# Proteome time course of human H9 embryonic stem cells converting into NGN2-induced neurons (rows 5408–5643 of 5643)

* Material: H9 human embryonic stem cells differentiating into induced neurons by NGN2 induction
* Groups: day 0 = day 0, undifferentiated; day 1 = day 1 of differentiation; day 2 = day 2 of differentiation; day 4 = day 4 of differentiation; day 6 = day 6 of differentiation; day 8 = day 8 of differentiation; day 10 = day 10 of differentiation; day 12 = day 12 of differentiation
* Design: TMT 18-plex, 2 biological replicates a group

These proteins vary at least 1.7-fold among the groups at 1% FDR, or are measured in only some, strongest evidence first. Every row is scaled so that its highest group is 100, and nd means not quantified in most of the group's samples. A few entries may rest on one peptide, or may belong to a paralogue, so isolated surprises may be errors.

symbol,protein id,day 0,day 1,day 2,day 4,day 6,day 8,day 10,day 12
SLC35A5,Q9BS91,51,83,99,94,94,82,74,100
DYM,Q7RTS9,58,99,100,73,68,79,76,75
FOXO4,P98177,100,55,59,73,77,92,98,98
RBM3,P98179,60,57,58,75,89,100,97,75
TDRD7,Q8NHU6,56,86,100,75,69,61,71,80
RPS20,P60866,90,100,86,69,75,53,61,59
RABIF,P47224,74,57,53,58,70,91,100,98
H1-2,P16403,76,40,64,76,99,70,77,100
FUT4,P22083,62,61,57,66,79,100,98,88
MED13,Q9UHV7,55,62,69,100,100,59,69,92
ANKRD11,Q6UB99,100,62,55,63,76,67,83,93
RPS27A,P62979,66,77,66,58,56,100,88,86
GABARAPL2,P60520,56,62,55,43,63,100,84,89
TAF2,Q6P1X5,100,77,73,73,68,57,58,65
UCK1,Q9HA47,100,69,55,52,61,68,70,73
PCMTD1,Q96MG8,51,55,56,74,79,68,89,100
CCHCR1,Q8TD31,100,81,85,59,61,65,58,61
PLOD3,O60568,76,100,73,73,76,81,56,72
THTPA,Q9BU02,54,58,51,74,78,100,91,79
MFF,Q9GZY8,55,70,69,76,77,67,67,100
IMMP1L,Q96LU5,55,59,59,57,74,86,100,89
ZRSR2,Q15696,56,60,56,78,100,47,48,77
NDUFA7,O95182,84,47,54,58,75,73,100,96
YWHAG,P61981,59,48,46,49,54,78,100,79
MED11,Q9P086,100,52,43,61,51,57,50,46
RBBP6,Q7Z6E9,100,72,64,78,87,49,61,71
DYNLT1,P63172,39,52,57,52,46,55,70,100
MTMR9,Q96QG7,54,69,68,74,80,66,69,100
TRMT44,Q8IYL2,100,72,56,56,55,60,66,63
TBC1D25,Q3MII6,74,86,100,53,50,68,78,70
DIABLO,Q9NR28,55,52,53,72,100,95,90,82
NCBP2AS2,Q69YL0,100,72,59,58,54,58,59,44
GPAM,Q9HCL2,56,100,91,87,96,81,65,94
MLLT1,Q03111,100,81,80,82,88,49,63,70
VPS37C,A5D8V6,51,63,68,83,100,79,81,88
HAUS2,Q9NVX0,100,65,67,65,62,58,61,51
TAOK1,Q7L7X3,94,81,83,97,95,56,74,100
GJC1,P36383,39,47,72,44,100,64,77,77
DTNBP1,Q96EV8,53,56,56,82,85,100,96,95
TEAD1,P28347,51,77,80,98,85,87,100,78
TXN2,Q99757,45,54,65,86,87,100,100,93
CEP95,Q96GE4,100,77,57,65,76,60,56,60
TSHZ3,Q63HK5,100,66,69,56,45,80,62,49
RBM17,Q96I25,100,77,75,63,68,57,62,68
SLC9A6,Q92581,55,70,74,71,68,100,95,92
TNFAIP8,O95379,100,75,67,69,74,57,63,63
ATG12,O94817,42,90,100,95,97,48,50,74
HMCN1,Q96RW7,100,57,62,71,64,48,54,55
EXOSC4,Q9NPD3,100,64,61,72,68,64,56,58
MCOLN1,Q9GZU1,53,71,73,52,57,47,95,100
ADAT3,Q96EY9,100,88,81,52,39,87,82,47
TBPL1,P62380,57,69,95,100,100,83,90,94
GYPC,P04921,48,92,92,100,70,93,73,57
TOP1,P11387,100,73,66,58,70,50,65,75
PAQR7,Q86WK9,69,63,52,77,84,89,98,100
FAM114A1,Q8IWE2,99,81,100,58,51,73,75,72
ARMC5,Q96C12,56,85,90,79,87,100,91,73
FANCF,Q9NPI8,100,59,74,83,89,68,55,58
COMMD9,Q9P000,50,56,76,86,100,78,85,90
XRCC4,Q13426,100,76,79,74,69,74,60,56
AP3D1,O14617,100,58,61,69,82,49,63,92
ARHGAP44,Q17R89,53,83,100,71,68,76,85,96
POLH,Q9Y253,40,74,68,100,87,79,72,69
RPL37A,P61513,92,83,80,65,54,100,84,76
CDH4,P55283,54,67,81,79,92,88,91,100
TMEM223,A0PJW6,100,78,65,60,58,65,65,58
TMEM33,P57088,65,100,75,56,61,76,73,81
RPS27L,Q71UM5,97,57,81,100,92,88,86,82
SRD5A3,Q9H8P0,85,94,100,87,71,68,46,47
TMCO6,Q96DC7,100,83,92,99,77,62,58,51
TOPORS,Q9NS56,100,87,73,69,72,60,51,53
GFER,P55789,97,100,60,61,57,73,72,55
SEC61G,P60059,46,100,69,55,58,66,84,81
ATXN7L3B,Q96GX2,51,78,63,62,66,100,91,69
ZDHHC18,Q9NUE0,57,75,100,93,96,75,80,83
SNIP1,Q8TAD8,100,68,58,63,56,51,58,62
SCOC,Q9UIL1,72,77,57,49,56,100,98,86
AMT,P48728,100,61,61,69,57,68,65,53
SYN2,Q92777,96,95,100,59,56,68,62,69
NDUFAF3,Q9BU61,63,50,55,79,86,91,100,83
NDUFB1,O75438,100,52,59,69,76,64,97,84
POLG2,Q9UHN1,100,92,97,92,86,67,57,82
BCL7B,Q9BQE9,96,100,70,53,64,58,65,67
CHEK2,O96017,100,81,77,69,69,57,54,55
BRD9,Q9H8M2,100,57,58,71,76,60,70,89
SPSB3,Q6PJ21,61,57,70,81,93,79,87,100
SNX11,Q9Y5W9,57,64,60,60,61,75,85,100
SLC16A2,P36021,55,70,100,84,52,49,51,66
STAMBPL1,Q96FJ0,57,85,84,100,81,83,63,70
N4BP2L2,Q92802,46,100,67,65,70,69,58,48
MED7,O43513,72,79,64,100,98,51,56,78
EIF4EBP2,Q13542,43,50,63,72,100,65,65,70
ZNF276,Q8N554,55,57,52,75,88,100,82,84
THAP11,Q96EK4,90,71,67,57,65,98,100,88
TM9SF4,Q92544,78,58,64,63,48,100,91,45
SRRD,Q9UH36,100,82,59,64,56,56,57,49
OSTM1,Q86WC4,56,77,72,69,78,84,92,100
SLC35A1,P78382,48,74,99,79,100,80,81,85
ACP6,Q9NPH0,100,79,73,81,73,82,74,57
KLHL36,Q8N4N3,84,52,80,100,72,80,67,62
ZNF444,Q8N0Y2,86,100,83,62,67,58,44,51
EXOSC5,Q9NQT4,100,59,56,63,47,57,54,49
UIMC1,Q96RL1,100,79,74,75,60,59,51,61
PROX1,Q92786,47,42,47,56,61,84,82,100
MTIF3,Q9H2K0,99,82,85,92,99,56,83,100
NEMP2,A6NFY4,52,65,100,89,93,71,64,59
TBC1D17,Q9HA65,100,69,62,56,58,74,73,77
UTP14C,Q5TAP6,100,82,74,75,80,50,63,63
PTCH1,Q13635,59,57,86,100,83,67,64,77
STARD3,Q14849,57,65,71,83,83,92,100,100
ABITRAM,Q9NX38,62,56,72,97,100,88,77,79
COLEC12,Q5KU26,51,62,74,61,100,83,79,57
LRRC45,Q96CN5,100,74,74,51,60,83,71,68
ZDBF2,Q9HCK1,55,76,78,100,98,75,71,73
SRGAP1,Q7Z6B7,90,66,81,86,100,58,69,97
CTDNEP1,O95476,51,78,82,90,93,84,74,100
KHDC4,Q7Z7F0,100,68,73,62,56,70,76,74
TMEM201,Q5SNT2,79,57,63,63,68,73,83,100
DCTD,P32321,53,75,83,87,71,97,100,84
IMPACT,Q9P2X3,64,82,86,100,90,72,62,55
RPS8,P62241,100,89,78,60,51,70,63,60
CENPT,Q96BT3,71,88,100,69,81,68,49,56
WDR83,Q9BRX9,100,61,58,64,62,66,64,69
NFKBIA,P25963,54,58,66,66,100,92,84,71
EEPD1,Q7L9B9,52,71,84,64,57,69,74,100
CAPN15,O75808,100,88,85,65,72,57,61,58
BDH2,Q9BUT1,64,66,57,62,77,100,91,100
ALG3,Q92685,52,98,89,80,67,100,96,99
LMO4,P61968,100,59,52,67,61,55,61,54
MARK1,Q9P0L2,53,64,68,63,71,74,91,100
RARA,P10276,70,55,60,67,81,80,85,100
DDA1,Q9BW61,56,71,69,83,96,100,97,98
ATP5MG,O75964,100,59,57,61,64,84,90,75
TPRG1L,Q5T0D9,81,54,56,58,68,64,78,100
NR1H2,P55055,74,100,69,56,52,53,65,52
RRN3,Q9NYV6,66,70,65,84,100,55,57,81
TIMM21,Q9BVV7,65,100,77,86,84,55,47,63
ZC3H3,Q8IXZ2,100,98,82,74,80,60,52,68
HNRNPA0,Q13151,58,66,66,72,75,100,98,94
ELOC,Q15369,70,59,57,63,58,93,100,74
GPATCH1,Q9BRR8,100,65,58,69,75,58,74,81
SLC25A30,Q5SVS4,53,73,70,67,76,99,100,87
BORCS8,Q96FH0,58,71,78,82,77,88,97,100
CLDN23,Q96B33,71,71,100,99,73,55,51,62
WRAP73,Q9P2S5,100,100,98,69,68,66,56,65
VPS51,Q9UID3,51,58,79,87,89,65,78,100
BAHD1,Q8TBE0,100,57,57,57,63,77,71,74
EID2,Q8N6I1,58,100,68,50,63,84,73,65
KLF13,Q9Y2Y9,42,48,62,47,77,69,96,100
SP1,P08047,100,91,87,96,80,73,64,58
SCUBE2,Q9NQ36,100,80,72,57,62,65,65,66
H2BC15,Q99877,62,65,63,57,58,100,79,81
DESI2,Q9BSY9,100,80,87,58,50,77,62,50
KLHL15,Q96M94,54,100,77,67,78,98,98,83
IFRD1,O00458,100,83,64,55,70,66,72,86
AP3M2,P53677,95,46,50,74,100,56,77,92
H1-5,P16401,100,50,67,72,92,60,72,99
PPM1K,Q8N3J5,45,100,89,58,56,61,57,54
CDK19,Q9BWU1,57,71,72,87,100,91,77,90
CCDC71,Q8IV32,100,89,68,64,57,83,75,67
ACAT2,Q9BWD1,85,77,100,53,52,73,80,74
METAP1D,Q6UB28,73,65,58,89,88,100,92,92
MITD1,Q8WV92,95,91,91,100,83,80,66,52
ZBTB9,Q96C00,100,84,66,72,74,71,60,52
C3,P01024,49,79,45,51,50,100,79,65
UBR3,Q6ZT12,54,86,100,89,81,68,75,92
MON1A,Q86VX9,58,59,57,54,65,77,85,100
ZGPAT,Q8N5A5,100,82,72,68,70,52,59,58
HDHD3,Q9BSH5,62,87,100,81,67,57,64,61
SDCCAG8,Q86SQ7,57,80,69,64,87,84,86,100
BRD7,Q9NPI1,100,69,58,69,70,56,57,56
AIMP2,Q13155,57,94,100,88,61,86,94,87
BLOC1S1,P78537,53,54,64,93,87,82,93,100
RLF,Q13129,100,74,65,63,57,58,58,60
EEF1AKMT4-ECE2,P0DPD8,100,87,71,74,59,61,53,53
KANSL1,Q7Z3B3,100,70,58,64,61,58,65,60
CCDC73,Q6ZRK6,56,86,80,90,100,71,63,83
DBI,P07108,100,59,68,48,55,52,55,59
SSX2IP,Q9Y2D8,77,100,85,89,77,74,57,69
BRD3,Q15059,100,58,54,64,74,65,69,77
ZNF652,Q9Y2D9,66,56,58,65,53,100,75,69
MACC1,Q6ZN28,100,68,50,54,56,55,52,70
SRP9,P49458,100,66,65,80,84,57,71,76
TMED7,Q9Y3B3,49,72,78,72,75,90,92,100
MLLT10,P55197,100,67,56,73,86,58,63,76
TRAPPC6B,Q86SZ2,56,66,66,69,74,88,89,100
OGFOD3,Q6PK18,100,75,81,76,85,57,56,64
NRDE2,Q9H7Z3,65,64,75,92,100,57,56,71
SYMPK,Q92797,77,82,86,100,99,68,58,80
USP20,Q9Y2K6,55,77,97,78,76,86,91,100
MRPL54,Q6P161,100,96,87,77,72,73,56,61
CSNK1G1,Q9HCP0,68,55,53,100,70,79,74,72
LYSMD2,Q8IV50,75,100,77,53,53,87,55,56
KIZ,Q2M2Z5,100,82,87,67,58,59,56,52
FAM110B,Q8TC76,57,65,60,100,90,70,57,79
H1-3,P16402,100,51,71,75,94,68,83,100
ERN1,O75460,52,72,95,73,67,100,91,99
KLHDC2,Q9Y2U9,100,92,84,70,68,69,67,57
MRE11,P49959,56,82,83,96,100,87,72,95
PNMA8B,Q9ULN7,100,57,96,90,86,72,78,86
CDC14B,O60729,100,71,61,56,61,49,51,47
PFDN1,O60925,55,51,59,72,100,60,71,81
LRP6,O75581,86,100,74,78,79,77,63,55
TIMM9,Q9Y5J7,64,55,64,88,100,58,61,66
NRBF2,Q96F24,51,70,69,60,100,58,63,64
TSPYL4,Q9UJ04,65,73,57,57,65,83,88,100
ZMAT2,Q96NC0,100,66,56,81,78,66,70,86
MRPL16,Q9NX20,100,59,60,61,56,75,74,51
ATP8B2,P98198,55,79,70,74,88,100,100,69
MRPS24,Q96EL2,49,67,75,75,50,100,82,49
SIK3,Q9Y2K2,80,86,100,80,86,75,73,56
PGAP6,Q9HCN3,100,92,77,67,57,67,74,53
CHFR,Q96EP1,98,100,89,81,68,77,54,56
RNF8,O76064,100,89,76,61,57,69,63,67
ZFP2,Q6ZN57,100,70,57,62,78,99,99,88
ST3GAL2,Q16842,53,77,97,92,100,93,96,98
CTNNBIP1,Q9NSA3,100,87,73,58,57,82,75,68
SAE1,Q9UBE0,56,72,74,86,100,85,85,96
CIAO1,O76071,57,93,94,85,56,84,100,88
AKAP5,P24588,59,83,100,87,93,59,57,52
TMEM208,Q9BTX3,75,100,98,99,92,52,50,94
FEZ2,Q9UHY8,78,100,92,83,64,62,71,57
SCNM1,Q9BWG6,100,65,56,55,49,58,68,54
PEG10,Q86TG7,54,100,70,51,65,63,61,76
NECTIN1,Q15223,91,63,55,68,86,76,100,87
SLC25A33,Q9BSK2,55,68,61,74,100,95,96,72
CSNK1D,P48730,100,77,58,59,58,56,52,58
MDP1,Q86V88,100,56,54,75,79,76,72,70
TTC14,Q96N46,100,77,75,82,72,57,67,72
PPP3R1,P63098,68,89,85,70,55,100,98,95
ZNF397,Q8NF99,100,68,62,64,62,68,67,57
SLC39A6,Q13433,61,61,55,66,76,72,92,100
INO80B,Q9C086,100,83,54,74,65,66,63,65
UBL5,Q9BZL1,54,100,90,76,55,61,76,68
YBX1,P67809,81,100,76,68,71,63,55,71
ELOVL6,Q9H5J4,87,82,100,63,63,68,57,61